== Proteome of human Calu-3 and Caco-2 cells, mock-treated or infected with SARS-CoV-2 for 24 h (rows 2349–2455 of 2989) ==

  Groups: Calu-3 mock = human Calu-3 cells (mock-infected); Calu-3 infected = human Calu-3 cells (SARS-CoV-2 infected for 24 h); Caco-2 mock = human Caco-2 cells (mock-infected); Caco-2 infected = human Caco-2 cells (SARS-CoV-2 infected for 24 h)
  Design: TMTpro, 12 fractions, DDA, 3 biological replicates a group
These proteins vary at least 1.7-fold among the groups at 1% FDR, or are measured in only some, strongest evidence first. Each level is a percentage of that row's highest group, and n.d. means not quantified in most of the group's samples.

  ATRAID – All-trans retinoic acid-induced differentiation factor | Calu-3 mock = 100, Calu-3 infected = 48, Caco-2 mock = 83, Caco-2 infected = 91
  COQ9 – Ubiquinone biosynthesis protein COQ9, mitochondrial | Calu-3 mock = 100, Calu-3 infected = 89, Caco-2 mock = 57, Caco-2 infected = 58
  PCM1 – Pericentriolar material 1 protein | Calu-3 mock = 100, Calu-3 infected = 72, Caco-2 mock = 57, Caco-2 infected = 57
  CUL1 – Cullin-1 | Calu-3 mock = 56, Calu-3 infected = 75, Caco-2 mock = 97, Caco-2 infected = 100
  MRM2 – rRNA methyltransferase 2, mitochondrial | Calu-3 mock = 100, Calu-3 infected = 84, Caco-2 mock = 57, Caco-2 infected = 53
  GPS1 – COP9 signalosome complex subunit 1 | Calu-3 mock = 55, Calu-3 infected = 68, Caco-2 mock = 98, Caco-2 infected = 100
  LSM14A – Protein LSM14 homolog A | Calu-3 mock = 51, Calu-3 infected = 66, Caco-2 mock = 96, Caco-2 infected = 100
  SPTY2D1 – Protein SPT2 homolog | Calu-3 mock = 100, Calu-3 infected = 56, Caco-2 mock = 59, Caco-2 infected = 62
  LCLAT1 – Lysocardiolipin acyltransferase 1 | Calu-3 mock = 100, Calu-3 infected = 86, Caco-2 mock = 57, Caco-2 infected = 60
  SPG7 – Mitochondrial inner membrane m-AAA protease component paraplegin | Calu-3 mock = 100, Calu-3 infected = 96, Caco-2 mock = 57, Caco-2 infected = 56
  ELP3 – Elongator complex protein 3 | Calu-3 mock = 56, Calu-3 infected = 77, Caco-2 mock = 100, Caco-2 infected = 97
  PGAP4 – GPI-N-acetylgalactosamine transferase PGAP4 | Calu-3 mock = 100, Calu-3 infected = 77, Caco-2 mock = 56, Caco-2 infected = 46
  COMMD9 – COMM domain-containing protein 9 | Calu-3 mock = 52, Calu-3 infected = 69, Caco-2 mock = 100, Caco-2 infected = 87
  LACTB2 – Endoribonuclease LACTB2 | Calu-3 mock = 56, Calu-3 infected = 64, Caco-2 mock = 95, Caco-2 infected = 100
  RABGGTB – Geranylgeranyl transferase type-2 subunit beta | Calu-3 mock = 57, Calu-3 infected = 82, Caco-2 mock = 96, Caco-2 infected = 100
  HLCS – Biotin--protein ligase | Calu-3 mock = 52, Calu-3 infected = 62, Caco-2 mock = 100, Caco-2 infected = 97
  LYPLA2 – Acyl-protein thioesterase 2 | Calu-3 mock = 56, Calu-3 infected = 92, Caco-2 mock = 98, Caco-2 infected = 100
  MTDH – Protein LYRIC | Calu-3 mock = 100, Calu-3 infected = 73, Caco-2 mock = 57, Caco-2 infected = 61
  ACSS2 – Acetyl-coenzyme A synthetase, cytoplasmic | Calu-3 mock = 56, Calu-3 infected = 86, Caco-2 mock = 99, Caco-2 infected = 100
  ATRX – Transcriptional regulator ATRX | Calu-3 mock = 100, Calu-3 infected = 83, Caco-2 mock = 57, Caco-2 infected = 59
  TXNDC17 – Thioredoxin domain-containing protein 17 | Calu-3 mock = 53, Calu-3 infected = 100, Caco-2 mock = 86, Caco-2 infected = 90
  ANLN – Anillin | Calu-3 mock = 100, Calu-3 infected = 83, Caco-2 mock = 55, Caco-2 infected = 56
  LRP8 – Low-density lipoprotein receptor-related protein 8 | Calu-3 mock = 100, Calu-3 infected = 86, Caco-2 mock = 52, Caco-2 infected = 53
  FBL – rRNA 2'-O-methyltransferase fibrillarin | Calu-3 mock = 100, Calu-3 infected = 76, Caco-2 mock = 58, Caco-2 infected = 56
  WDR77 – Methylosome protein WDR77 | Calu-3 mock = 57, Calu-3 infected = 83, Caco-2 mock = 100, Caco-2 infected = 98
  PPCS – Phosphopantothenate--cysteine ligase | Calu-3 mock = 57, Calu-3 infected = 92, Caco-2 mock = 100, Caco-2 infected = 97
  RTRAF – RNA transcription, translation and transport factor protein | Calu-3 mock = 54, Calu-3 infected = 63, Caco-2 mock = 95, Caco-2 infected = 100
  MTPAP – Poly(A) RNA polymerase, mitochondrial | Calu-3 mock = 100, Calu-3 infected = 85, Caco-2 mock = 55, Caco-2 infected = 58
  CSDE1 – Cold shock domain-containing protein E1 | Calu-3 mock = 51, Calu-3 infected = 81, Caco-2 mock = 100, Caco-2 infected = 95
  SDR39U1 – Epimerase family protein SDR39U1 | Calu-3 mock = 100, Calu-3 infected = 83, Caco-2 mock = 50, Caco-2 infected = 50
  TACC1 – Transforming acidic coiled-coil-containing protein 1 | Calu-3 mock = 100, Calu-3 infected = 81, Caco-2 mock = 57, Caco-2 infected = 58
  UBA5 – Ubiquitin-like modifier-activating enzyme 5 | Calu-3 mock = 57, Calu-3 infected = 90, Caco-2 mock = 99, Caco-2 infected = 100
  CD2AP – CD2-associated protein | Calu-3 mock = 55, Calu-3 infected = 99, Caco-2 mock = 99, Caco-2 infected = 100
  TMBIM1 – Protein lifeguard 3 | Calu-3 mock = 100, Calu-3 infected = 59, Caco-2 mock = 59, Caco-2 infected = 57
  PROM1 – Prominin-1 | Calu-3 mock = 66, Calu-3 infected = 57, Caco-2 mock = 93, Caco-2 infected = 100
  GNPNAT1 – Glucosamine 6-phosphate N-acetyltransferase | Calu-3 mock = 54, Calu-3 infected = 91, Caco-2 mock = 95, Caco-2 infected = 100
  BCAR1 – Breast cancer anti-estrogen resistance protein 1 | Calu-3 mock = 56, Calu-3 infected = 78, Caco-2 mock = 95, Caco-2 infected = 100
  RABAC1 – Prenylated Rab acceptor protein 1 | Calu-3 mock = 100, Calu-3 infected = 68, Caco-2 mock = 52, Caco-2 infected = 52
  HDGF – Hepatoma-derived growth factor | Calu-3 mock = 51, Calu-3 infected = 93, Caco-2 mock = 100, Caco-2 infected = 98
  CASP9 – Caspase-9 | Calu-3 mock = 57, Calu-3 infected = 73, Caco-2 mock = 100, Caco-2 infected = 94
  UBN1 – Ubinuclein-1 | Calu-3 mock = 100, Calu-3 infected = 69, Caco-2 mock = 56, Caco-2 infected = 51
  AP1G1 – AP-1 complex subunit gamma-1 | Calu-3 mock = 54, Calu-3 infected = 77, Caco-2 mock = 95, Caco-2 infected = 100
  NXN – Nucleoredoxin | Calu-3 mock = 45, Calu-3 infected = 46, Caco-2 mock = 93, Caco-2 infected = 100
  VARS1 – Valine--tRNA ligase | Calu-3 mock = 55, Calu-3 infected = 100, Caco-2 mock = 55, Caco-2 infected = 56
  BCAP29 – B-cell receptor-associated protein 29 | Calu-3 mock = 100, Calu-3 infected = 68, Caco-2 mock = 53, Caco-2 infected = 55
  VPS35 – Vacuolar protein sorting-associated protein 35 | Calu-3 mock = 56, Calu-3 infected = 92, Caco-2 mock = 99, Caco-2 infected = 100
  ACSF2 – Medium-chain acyl-CoA ligase ACSF2, mitochondrial | Calu-3 mock = 100, Calu-3 infected = 80, Caco-2 mock = 59, Caco-2 infected = 55
  CST3 – Cystatin-C | Calu-3 mock = 87, Calu-3 infected = 56, Caco-2 mock = 100, Caco-2 infected = 92
  DCP1B – mRNA-decapping enzyme 1B | Calu-3 mock = 50, Calu-3 infected = 73, Caco-2 mock = 100, Caco-2 infected = 100
  LMF1 – Lipase maturation factor 1 | Calu-3 mock = 100, Calu-3 infected = 99, Caco-2 mock = 51, Caco-2 infected = 54
  PFDN6 – Prefoldin subunit 6 | Calu-3 mock = 45, Calu-3 infected = 72, Caco-2 mock = 77, Caco-2 infected = 100
  SLC25A4 – ADP/ATP translocase 1 | Calu-3 mock = 100, Calu-3 infected = 82, Caco-2 mock = 59, Caco-2 infected = 55
  P3H3 – Prolyl 3-hydroxylase 3 | Calu-3 mock = 49, Calu-3 infected = 57, Caco-2 mock = 92, Caco-2 infected = 100
  ATL3 – Atlastin-3 | Calu-3 mock = 100, Calu-3 infected = 85, Caco-2 mock = 58, Caco-2 infected = 59
  CAMLG – Guided entry of tail-anchored proteins factor CAMLG | Calu-3 mock = 100, Calu-3 infected = 76, Caco-2 mock = 61, Caco-2 infected = 55
  CALCOCO1 – Calcium-binding and coiled-coil domain-containing protein 1 | Calu-3 mock = 53, Calu-3 infected = 60, Caco-2 mock = 100, Caco-2 infected = 91
  LGALS8 – Galectin-8 | Calu-3 mock = 61, Calu-3 infected = 58, Caco-2 mock = 90, Caco-2 infected = 100
  RHBDF2 – Inactive rhomboid protein 2 | Calu-3 mock = 100, Calu-3 infected = 85, Caco-2 mock = 54, Caco-2 infected = 53
  CNPY3 – Protein canopy homolog 3 | Calu-3 mock = 100, Calu-3 infected = 76, Caco-2 mock = 57, Caco-2 infected = 58
  PRKRIP1 – PRKR-interacting protein 1 | Calu-3 mock = 57, Calu-3 infected = 57, Caco-2 mock = 100, Caco-2 infected = 95
  SHPK – Sedoheptulokinase | Calu-3 mock = 57, Calu-3 infected = 64, Caco-2 mock = 98, Caco-2 infected = 100
  CLNS1A – Methylosome subunit pICln | Calu-3 mock = 56, Calu-3 infected = 75, Caco-2 mock = 99, Caco-2 infected = 100
  INPP1 – Inositol polyphosphate 1-phosphatase | Calu-3 mock = 61, Calu-3 infected = 100, Caco-2 mock = 49, Caco-2 infected = 57
  CERS5 – Ceramide synthase 5 | Calu-3 mock = 61, Calu-3 infected = 38, Caco-2 mock = 86, Caco-2 infected = 100
  ISCA1 – Iron-sulfur cluster assembly 1 homolog, mitochondrial | Calu-3 mock = 100, Calu-3 infected = 53, Caco-2 mock = 67, Caco-2 infected = 61
  NDUFAF3 – NADH dehydrogenase [ubiquinone] 1 alpha subcomplex assembly factor 3 | Calu-3 mock = 100, Calu-3 infected = 80, Caco-2 mock = 57, Caco-2 infected = 54
  ADIPOR1 – Adiponectin receptor protein 1 | Calu-3 mock = 100, Calu-3 infected = 75, Caco-2 mock = 52, Caco-2 infected = 51
  BDH2 – Dehydrogenase/reductase SDR family member 6 | Calu-3 mock = 52, Calu-3 infected = 65, Caco-2 mock = 94, Caco-2 infected = 100
  PANK1 – Pantothenate kinase 1 | Calu-3 mock = 51, Calu-3 infected = 53, Caco-2 mock = 99, Caco-2 infected = 100
  CHCHD4 – Mitochondrial intermembrane space import and assembly protein 40 | Calu-3 mock = 100, Calu-3 infected = 75, Caco-2 mock = 47, Caco-2 infected = 50
  LAMC1 – Laminin subunit gamma-1 | Calu-3 mock = 100, Calu-3 infected = 56, Caco-2 mock = 85, Caco-2 infected = 91
  ZFAND2B – AN1-type zinc finger protein 2B | Calu-3 mock = 51, Calu-3 infected = 76, Caco-2 mock = 99, Caco-2 infected = 100
  PCBP2 – Poly(rC)-binding protein 2 | Calu-3 mock = 57, Calu-3 infected = 72, Caco-2 mock = 100, Caco-2 infected = 91
  MOSPD2 – Motile sperm domain-containing protein 2 | Calu-3 mock = 100, Calu-3 infected = 83, Caco-2 mock = 58, Caco-2 infected = 58
  STAM – Signal transducing adapter molecule 1 | Calu-3 mock = 57, Calu-3 infected = 75, Caco-2 mock = 100, Caco-2 infected = 99
  ZYG11B – Protein zyg-11 homolog B | Calu-3 mock = 53, Calu-3 infected = 85, Caco-2 mock = 95, Caco-2 infected = 100
  B3GLCT – Beta-1,3-glucosyltransferase | Calu-3 mock = 100, Calu-3 infected = 87, Caco-2 mock = 55, Caco-2 infected = 51
  EIF2B3 – Translation initiation factor eIF2B subunit gamma | Calu-3 mock = 54, Calu-3 infected = 91, Caco-2 mock = 100, Caco-2 infected = 89
  GSN – Gelsolin | Calu-3 mock = 56, Calu-3 infected = 100, Caco-2 mock = 77, Caco-2 infected = 73
  TMEM59 – Transmembrane protein 59 | Calu-3 mock = 100, Calu-3 infected = 47, Caco-2 mock = 74, Caco-2 infected = 79
  SEMA4G – Semaphorin-4G | Calu-3 mock = 71, Calu-3 infected = 45, Caco-2 mock = 100, Caco-2 infected = 89
  ACTN1 – Alpha-actinin-1 | Calu-3 mock = 51, Calu-3 infected = 100, Caco-2 mock = 85, Caco-2 infected = 82
  PRKAB2 – 5'-AMP-activated protein kinase subunit beta-2 | Calu-3 mock = 50, Calu-3 infected = 67, Caco-2 mock = 86, Caco-2 infected = 100
  MT-ND2 – NADH-ubiquinone oxidoreductase chain 2 | Calu-3 mock = 100, Calu-3 infected = 86, Caco-2 mock = 54, Caco-2 infected = 55
  COPS4 – COP9 signalosome complex subunit 4 | Calu-3 mock = 57, Calu-3 infected = 78, Caco-2 mock = 100, Caco-2 infected = 92
  CMTM4 – CKLF-like MARVEL transmembrane domain-containing protein 4 | Calu-3 mock = 100, Calu-3 infected = 89, Caco-2 mock = 45, Caco-2 infected = 54
  PTCD2 – Pentatricopeptide repeat-containing protein 2, mitochondrial | Calu-3 mock = 100, Calu-3 infected = 71, Caco-2 mock = 48, Caco-2 infected = 53
  TRIM44 – Tripartite motif-containing protein 44 | Calu-3 mock = 58, Calu-3 infected = 54, Caco-2 mock = 100, Caco-2 infected = 95
  DBNL – Drebrin-like protein | Calu-3 mock = 56, Calu-3 infected = 100, Caco-2 mock = 83, Caco-2 infected = 83
  DOCK1 – Dedicator of cytokinesis protein 1 | Calu-3 mock = 56, Calu-3 infected = 75, Caco-2 mock = 100, Caco-2 infected = 89
  ARL8A – ADP-ribosylation factor-like protein 8A | Calu-3 mock = 100, Calu-3 infected = 85, Caco-2 mock = 59, Caco-2 infected = 54
  TMEM230 – Transmembrane protein 230 | Calu-3 mock = 100, Calu-3 infected = 72, Caco-2 mock = 58, Caco-2 infected = 55
  DDR1 – Epithelial discoidin domain-containing receptor 1 | Calu-3 mock = 100, Calu-3 infected = 79, Caco-2 mock = 55, Caco-2 infected = 58
  VGLL1 – Transcription cofactor vestigial-like protein 1 | Calu-3 mock = 100, Calu-3 infected = 46, Caco-2 mock = 66, Caco-2 infected = 61
  PRPSAP2 – Phosphoribosyl pyrophosphate synthase-associated protein 2 | Calu-3 mock = 57, Calu-3 infected = 83, Caco-2 mock = 100, Caco-2 infected = 100
  UBE2A – Ubiquitin-conjugating enzyme E2 A | Calu-3 mock = 56, Calu-3 infected = 62, Caco-2 mock = 100, Caco-2 infected = 93
  GDE1 – Glycerophosphodiester phosphodiesterase 1 | Calu-3 mock = 100, Calu-3 infected = 84, Caco-2 mock = 53, Caco-2 infected = 55
  ANKS3 – Ankyrin repeat and SAM domain-containing protein 3 | Calu-3 mock = 50, Calu-3 infected = 100, Caco-2 mock = 64, Caco-2 infected = 66
  CDH2 – Cadherin-2 | Calu-3 mock = 96, Calu-3 infected = 100, Caco-2 mock = 51, Caco-2 infected = 54
  LIMCH1 – LIM and calponin homology domains-containing protein 1 | Calu-3 mock = 73, Calu-3 infected = 100, Caco-2 mock = 49, Caco-2 infected = 59
  FAM50A – Protein FAM50A | Calu-3 mock = 50, Calu-3 infected = 70, Caco-2 mock = 100, Caco-2 infected = 95
  RALY – RNA-binding protein Raly | Calu-3 mock = 100, Calu-3 infected = 73, Caco-2 mock = 57, Caco-2 infected = 61
  UQCC1 – Ubiquinol-cytochrome c reductase complex assembly factor 1 | Calu-3 mock = 100, Calu-3 infected = 83, Caco-2 mock = 55, Caco-2 infected = 59
  RBM19 – Probable RNA-binding protein 19 | Calu-3 mock = 100, Calu-3 infected = 74, Caco-2 mock = 54, Caco-2 infected = 56
  BICDL2 – BICD family-like cargo adapter 2 | Calu-3 mock = 100, Calu-3 infected = 64, Caco-2 mock = 46, Caco-2 infected = 51
  TWF2 – Twinfilin-2 | Calu-3 mock = 53, Calu-3 infected = 100, Caco-2 mock = 63, Caco-2 infected = 65
  HSD17B12 – Very-long-chain 3-oxoacyl-CoA reductase | Calu-3 mock = 100, Calu-3 infected = 87, Caco-2 mock = 56, Caco-2 infected = 63